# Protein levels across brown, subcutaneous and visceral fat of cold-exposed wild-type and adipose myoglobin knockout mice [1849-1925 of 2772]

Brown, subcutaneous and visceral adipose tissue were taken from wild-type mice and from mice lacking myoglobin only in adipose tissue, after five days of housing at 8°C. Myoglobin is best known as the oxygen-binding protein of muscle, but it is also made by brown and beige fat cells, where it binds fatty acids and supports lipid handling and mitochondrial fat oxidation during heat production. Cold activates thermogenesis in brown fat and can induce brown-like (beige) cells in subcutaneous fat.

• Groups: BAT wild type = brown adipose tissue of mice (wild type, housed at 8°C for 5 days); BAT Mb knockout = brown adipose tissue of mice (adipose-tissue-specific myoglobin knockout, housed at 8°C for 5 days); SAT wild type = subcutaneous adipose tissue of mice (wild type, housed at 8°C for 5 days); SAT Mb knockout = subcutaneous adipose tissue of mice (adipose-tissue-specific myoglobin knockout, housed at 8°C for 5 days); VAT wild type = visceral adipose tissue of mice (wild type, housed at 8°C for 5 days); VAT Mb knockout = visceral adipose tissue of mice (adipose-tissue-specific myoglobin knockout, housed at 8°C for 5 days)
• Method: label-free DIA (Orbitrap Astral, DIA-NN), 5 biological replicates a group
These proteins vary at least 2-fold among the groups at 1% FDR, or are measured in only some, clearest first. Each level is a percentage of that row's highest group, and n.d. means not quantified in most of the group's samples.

• Aldh9a1 – 4-trimethylaminobutyraldehyde dehydrogenase — BAT wild type = 100, BAT Mb knockout = 94, SAT wild type = 57, SAT Mb knockout = 49, VAT wild type = 52, VAT Mb knockout = 48
• Atp5mk – ATP synthase F(0) complex subunit k, mitochondrial — BAT wild type = 100, BAT Mb knockout = 88, SAT wild type = 55, SAT Mb knockout = 46, VAT wild type = 43, VAT Mb knockout = 42
• Sh3pxd2a – SH3 and PX domain-containing protein 2A — BAT wild type = 48, BAT Mb knockout = 44, SAT wild type = 85, SAT Mb knockout = 81, VAT wild type = 100, VAT Mb knockout = 93
• Arhgap10 – Rho GTPase-activating protein 10 — BAT wild type = 32, BAT Mb knockout = 43, SAT wild type = 64, SAT Mb knockout = 75, VAT wild type = 98, VAT Mb knockout = 100
• Epb41l2 – Band 4.1-like protein 2 — BAT wild type = 47, BAT Mb knockout = 48, SAT wild type = 92, SAT Mb knockout = 88, VAT wild type = 100, VAT Mb knockout = 91
• Prrc2c – Protein PRRC2C — BAT wild type = 100, BAT Mb knockout = 92, SAT wild type = 44, SAT Mb knockout = 43, VAT wild type = 53, VAT Mb knockout = 44
• Elp3 – Elongator complex protein 3 — BAT wild type = 49, BAT Mb knockout = 47, SAT wild type = 94, SAT Mb knockout = 95, VAT wild type = 93, VAT Mb knockout = 100
• Lap3 – Cytosol aminopeptidase — BAT wild type = 100, BAT Mb knockout = 98, SAT wild type = 51, SAT Mb knockout = 52, VAT wild type = 45, VAT Mb knockout = 47
• Rpl9 – Large ribosomal subunit protein uL6 — BAT wild type = 88, BAT Mb knockout = 100, SAT wild type = 48, SAT Mb knockout = 51, VAT wild type = 50, VAT Mb knockout = 42
• Mgat4b – Alpha-1,3-mannosyl-glycoprotein 4-beta-N-acetylglucosaminyltransferase B — BAT wild type = 49, BAT Mb knockout = 39, SAT wild type = 90, SAT Mb knockout = 100, VAT wild type = 78, VAT Mb knockout = 83
• Ablim2 – Actin-binding LIM protein 2 — BAT wild type = 42, BAT Mb knockout = 37, SAT wild type = 100, SAT Mb knockout = 82, VAT wild type = 86, VAT Mb knockout = 79
• Bud23 – 18S rRNA (guanine-N(7))-methyltransferase — BAT wild type = 100, BAT Mb knockout = 85, SAT wild type = 23, SAT Mb knockout = 42, VAT wild type = 49, VAT Mb knockout = 32
• Pgls – 6-phosphogluconolactonase — BAT wild type = 92, BAT Mb knockout = 100, SAT wild type = 49, SAT Mb knockout = 51, VAT wild type = 58, VAT Mb knockout = 46
• Haus5 – HAUS augmin-like complex subunit 5 — BAT wild type = 50, BAT Mb knockout = 37, SAT wild type = 74, SAT Mb knockout = 79, VAT wild type = 75, VAT Mb knockout = 100
• Pebp1 – Phosphatidylethanolamine-binding protein 1 — BAT wild type = 85, BAT Mb knockout = 100, SAT wild type = 36, SAT Mb knockout = 39, VAT wild type = 44, VAT Mb knockout = 37
• L1cam – Neural cell adhesion molecule L1 — BAT wild type = 95, BAT Mb knockout = 73, SAT wild type = 87, SAT Mb knockout = 100, VAT wild type = 21, VAT Mb knockout = 23
• Rbpms – RNA-binding protein with multiple splicing — BAT wild type = 100, BAT Mb knockout = 97, SAT wild type = 39, SAT Mb knockout = 48, VAT wild type = 44, VAT Mb knockout = 46
• Prkag2 – 5'-AMP-activated protein kinase subunit gamma-2 — BAT wild type = 99, BAT Mb knockout = 100, SAT wild type = 45, SAT Mb knockout = 45, VAT wild type = 44, VAT Mb knockout = 54
• Tor4a – Torsin-4A — BAT wild type = 33, BAT Mb knockout = 38, SAT wild type = 62, SAT Mb knockout = 65, VAT wild type = 100, VAT Mb knockout = 98
• Jak1 – Tyrosine-protein kinase JAK1 — BAT wild type = 46, BAT Mb knockout = 54, SAT wild type = 86, SAT Mb knockout = 94, VAT wild type = 88, VAT Mb knockout = 100
• Syngr1 – Synaptogyrin-1 — BAT wild type = 88, BAT Mb knockout = 100, SAT wild type = 16, SAT Mb knockout = 15, VAT wild type = 60, VAT Mb knockout = 64
• Fap – Prolyl endopeptidase FAP — BAT wild type = 42, BAT Mb knockout = 35, SAT wild type = 70, SAT Mb knockout = 100, VAT wild type = 80, VAT Mb knockout = 98
• Mpdz – Multiple PDZ domain protein — BAT wild type = 37, BAT Mb knockout = 42, SAT wild type = 88, SAT Mb knockout = 100, VAT wild type = 71, VAT Mb knockout = 80
• Ass1 – Argininosuccinate synthase — BAT wild type = 23, BAT Mb knockout = 23, SAT wild type = 75, SAT Mb knockout = 100, VAT wild type = 74, VAT Mb knockout = 59
• Acsf2 – Medium-chain acyl-CoA ligase ACSF2, mitochondrial — BAT wild type = 83, BAT Mb knockout = 100, SAT wild type = 54, SAT Mb knockout = 49, VAT wild type = 37, VAT Mb knockout = 40
• Islr – Immunoglobulin superfamily containing leucine-rich repeat protein — BAT wild type = 36, BAT Mb knockout = 32, SAT wild type = 86, SAT Mb knockout = 100, VAT wild type = 79, VAT Mb knockout = 69
• Nos3 – Nitric oxide synthase 3 — BAT wild type = 42, BAT Mb knockout = 44, SAT wild type = 100, SAT Mb knockout = 93, VAT wild type = 68, VAT Mb knockout = 67
• Smurf2 – E3 ubiquitin-protein ligase SMURF2 — BAT wild type = 52, BAT Mb knockout = 44, SAT wild type = 100, SAT Mb knockout = 100, VAT wild type = 93, VAT Mb knockout = 89
• Adss1 – Adenylosuccinate synthetase isozyme 1 — BAT wild type = 100, BAT Mb knockout = 83, SAT wild type = 14, SAT Mb knockout = 16, VAT wild type = 53, VAT Mb knockout = 57
• Rps17 – Small ribosomal subunit protein eS17 — BAT wild type = 100, BAT Mb knockout = 86, SAT wild type = 47, SAT Mb knockout = 44, VAT wild type = 45, VAT Mb knockout = 56
• Rpl34 – Large ribosomal subunit protein eL34 — BAT wild type = 91, BAT Mb knockout = 100, SAT wild type = 38, SAT Mb knockout = 42, VAT wild type = 39, VAT Mb knockout = 44
• Dnajc1 – DnaJ homolog subfamily C member 1 — BAT wild type = 48, BAT Mb knockout = 52, SAT wild type = 82, SAT Mb knockout = 93, VAT wild type = 96, VAT Mb knockout = 100
• Ephx1 – Epoxide hydrolase 1 — BAT wild type = 39, BAT Mb knockout = 44, SAT wild type = 67, SAT Mb knockout = 64, VAT wild type = 95, VAT Mb knockout = 100
• Hnrnpk – Heterogeneous nuclear ribonucleoprotein K — BAT wild type = 98, BAT Mb knockout = 100, SAT wild type = 41, SAT Mb knockout = 40, VAT wild type = 58, VAT Mb knockout = 59
• Rdh14 – Retinol dehydrogenase 14 — BAT wild type = 100, BAT Mb knockout = 96, SAT wild type = 63, SAT Mb knockout = 56, VAT wild type = 49, VAT Mb knockout = 44
• Got2 – Aspartate aminotransferase, mitochondrial — BAT wild type = 100, BAT Mb knockout = 81, SAT wild type = 54, SAT Mb knockout = 44, VAT wild type = 48, VAT Mb knockout = 38
• Igbp1 – Immunoglobulin-binding protein 1 — BAT wild type = 85, BAT Mb knockout = 100, SAT wild type = 58, SAT Mb knockout = 52, VAT wild type = 51, VAT Mb knockout = 45
• Ebag9 – Receptor-binding cancer antigen expressed on SiSo cells — BAT wild type = 100, BAT Mb knockout = 92, SAT wild type = 39, SAT Mb knockout = 35, VAT wild type = 30, VAT Mb knockout = 25
• Ivns1abp – Influenza virus NS1A-binding protein homolog — BAT wild type = 31, BAT Mb knockout = 31, SAT wild type = 100, SAT Mb knockout = 55, VAT wild type = 40, VAT Mb knockout = 30
• Hdlbp – Vigilin — BAT wild type = 47, BAT Mb knockout = 55, SAT wild type = 90, SAT Mb knockout = 100, VAT wild type = 95, VAT Mb knockout = 92
• Slc4a7 – Sodium bicarbonate cotransporter 3 — BAT wild type = 37, BAT Mb knockout = 44, SAT wild type = 79, SAT Mb knockout = 91, VAT wild type = 100, VAT Mb knockout = 95
• Coro1c – Coronin-1C — BAT wild type = 49, BAT Mb knockout = 45, SAT wild type = 78, SAT Mb knockout = 80, VAT wild type = 100, VAT Mb knockout = 95
• Celf2 – CUGBP Elav-like family member 2 — BAT wild type = 48, BAT Mb knockout = 49, SAT wild type = 91, SAT Mb knockout = 93, VAT wild type = 87, VAT Mb knockout = 100
• Susd2 – Sushi domain-containing protein 2 — BAT wild type = 37, BAT Mb knockout = 26, SAT wild type = 100, SAT Mb knockout = 83, VAT wild type = 47, VAT Mb knockout = 56
• Pld3 – 5'-3' exonuclease PLD3 — BAT wild type = 23, BAT Mb knockout = 23, SAT wild type = 41, SAT Mb knockout = 32, VAT wild type = 100, VAT Mb knockout = 99
• Rpl24 – Large ribosomal subunit protein eL24 — BAT wild type = 92, BAT Mb knockout = 100, SAT wild type = 35, SAT Mb knockout = 36, VAT wild type = 37, VAT Mb knockout = 43
• Atl1 – Atlastin-1 — BAT wild type = 45, BAT Mb knockout = 44, SAT wild type = 88, SAT Mb knockout = 100, VAT wild type = 93, VAT Mb knockout = 99
• Myo9b – Unconventional myosin-IXb — BAT wild type = 38, BAT Mb knockout = 46, SAT wild type = 65, SAT Mb knockout = 70, VAT wild type = 100, VAT Mb knockout = 95
• Uvrag – UV radiation resistance-associated protein — BAT wild type = 51, BAT Mb knockout = 48, SAT wild type = 96, SAT Mb knockout = 93, VAT wild type = 99, VAT Mb knockout = 100
• Tgfbrap1 – Transforming growth factor-beta receptor-associated protein 1 — BAT wild type = 45, BAT Mb knockout = 52, SAT wild type = 98, SAT Mb knockout = 100, VAT wild type = 84, VAT Mb knockout = 77
• Crot – Peroxisomal carnitine O-octanoyltransferase — BAT wild type = 80, BAT Mb knockout = 100, SAT wild type = 53, SAT Mb knockout = 56, VAT wild type = 43, VAT Mb knockout = 36
• Colgalt1 – Procollagen galactosyltransferase 1 — BAT wild type = 39, BAT Mb knockout = 41, SAT wild type = 51, SAT Mb knockout = 60, VAT wild type = 87, VAT Mb knockout = 100
• Cbr1 – Carbonyl reductase [NADPH] 1 — BAT wild type = 100, BAT Mb knockout = 94, SAT wild type = 61, SAT Mb knockout = 52, VAT wild type = 45, VAT Mb knockout = 48
• Sugct – Succinyl-CoA:glutarate CoA-transferase — BAT wild type = 100, BAT Mb knockout = 99, SAT wild type = 49, SAT Mb knockout = 42, VAT wild type = 32, VAT Mb knockout = 37
• Galc – Galactocerebrosidase — BAT wild type = 92, BAT Mb knockout = 100, SAT wild type = 47, SAT Mb knockout = 44, VAT wild type = 50, VAT Mb knockout = 48
• Cdc42bpg – Serine/threonine-protein kinase MRCK gamma — BAT wild type = 44, BAT Mb knockout = 50, SAT wild type = 100, SAT Mb knockout = 91, VAT wild type = 93, VAT Mb knockout = 88
• Rap2c – Ras-related protein Rap-2c — BAT wild type = 49, BAT Mb knockout = 50, SAT wild type = 98, SAT Mb knockout = 84, VAT wild type = 100, VAT Mb knockout = 95
• Crip1 – Cysteine-rich protein 1 — BAT wild type = 69, BAT Mb knockout = 73, SAT wild type = 32, SAT Mb knockout = 30, VAT wild type = 100, VAT Mb knockout = 73
• Ngly1 – Peptide-N(4)-(N-acetyl-beta-glucosaminyl)asparagine amidase — BAT wild type = 50, BAT Mb knockout = 50, SAT wild type = 100, SAT Mb knockout = 96, VAT wild type = 83, VAT Mb knockout = 85
• Nudt16 – U8 snoRNA-decapping enzyme — BAT wild type = 55, BAT Mb knockout = 43, SAT wild type = 91, SAT Mb knockout = 78, VAT wild type = 100, VAT Mb knockout = 93
• Tuba1c – Tubulin alpha-1C chain — BAT wild type = 53, BAT Mb knockout = 48, SAT wild type = 86, SAT Mb knockout = 90, VAT wild type = 97, VAT Mb knockout = 100
• Snx17 – Sorting nexin-17 — BAT wild type = 50, BAT Mb knockout = 58, SAT wild type = 100, SAT Mb knockout = 92, VAT wild type = 99, VAT Mb knockout = 92
• Ogt – UDP-N-acetylglucosamine--peptide N-acetylglucosaminyltransferase 110 kDa subunit — BAT wild type = 92, BAT Mb knockout = 100, SAT wild type = 52, SAT Mb knockout = 50, VAT wild type = 52, VAT Mb knockout = 50
• Agpat4 – 1-acyl-sn-glycerol-3-phosphate acyltransferase delta — BAT wild type = 49, BAT Mb knockout = 30, SAT wild type = 60, SAT Mb knockout = 80, VAT wild type = 81, VAT Mb knockout = 100
• Chdh – Choline dehydrogenase, mitochondrial — BAT wild type = 100, BAT Mb knockout = 82, SAT wild type = 82, SAT Mb knockout = 49, VAT wild type = 38, VAT Mb knockout = 31
• Wdr13 – WD repeat-containing protein 13 — BAT wild type = 41, BAT Mb knockout = 40, SAT wild type = 100, SAT Mb knockout = 76, VAT wild type = 67, VAT Mb knockout = 68
• Sfxn1 – Sideroflexin-1 — BAT wild type = 100, BAT Mb knockout = 100, SAT wild type = 55, SAT Mb knockout = 39, VAT wild type = 42, VAT Mb knockout = 36
• Dnajc7 – DnaJ homolog subfamily C member 7 — BAT wild type = 96, BAT Mb knockout = 100, SAT wild type = 55, SAT Mb knockout = 48, VAT wild type = 57, VAT Mb knockout = 56
• Farp2 – FERM, ARHGEF and pleckstrin domain-containing protein 2 — BAT wild type = 100, BAT Mb knockout = 93, SAT wild type = 51, SAT Mb knockout = 48, VAT wild type = 44, VAT Mb knockout = 48
• Washc4 – WASH complex subunit 4 — BAT wild type = 46, BAT Mb knockout = 41, SAT wild type = 81, SAT Mb knockout = 89, VAT wild type = 91, VAT Mb knockout = 100
• Cd47 – Leukocyte surface antigen CD47 — BAT wild type = 49, BAT Mb knockout = 40, SAT wild type = 96, SAT Mb knockout = 71, VAT wild type = 86, VAT Mb knockout = 100
• Ptdss2 – Phosphatidylserine synthase 2 — BAT wild type = 100, BAT Mb knockout = 90, SAT wild type = 46, SAT Mb knockout = 40, VAT wild type = 46, VAT Mb knockout = 43
• Gpx4 – Phospholipid hydroperoxide glutathione peroxidase GPX4 — BAT wild type = 85, BAT Mb knockout = 100, SAT wild type = 58, SAT Mb knockout = 45, VAT wild type = 53, VAT Mb knockout = 61
• Spryd7 – SPRY domain-containing protein 7 — BAT wild type = 100, BAT Mb knockout = 98, SAT wild type = 53, SAT Mb knockout = 61, VAT wild type = 47, VAT Mb knockout = 55
• Cox4i2 – Cytochrome c oxidase subunit 4 isoform 2, mitochondrial — BAT wild type = 100, BAT Mb knockout = 86, SAT wild type = 50, SAT Mb knockout = 59, VAT wild type = 36, VAT Mb knockout = 44
• Nadsyn1 – Glutamine-dependent NAD(+) synthetase — BAT wild type = 93, BAT Mb knockout = 100, SAT wild type = 49, SAT Mb knockout = 43, VAT wild type = 45, VAT Mb knockout = 44
• Nubp2 – Cytosolic Fe-S cluster assembly factor NUBP2 — BAT wild type = 40, BAT Mb knockout = 43, SAT wild type = 84, SAT Mb knockout = 100, VAT wild type = 84, VAT Mb knockout = 80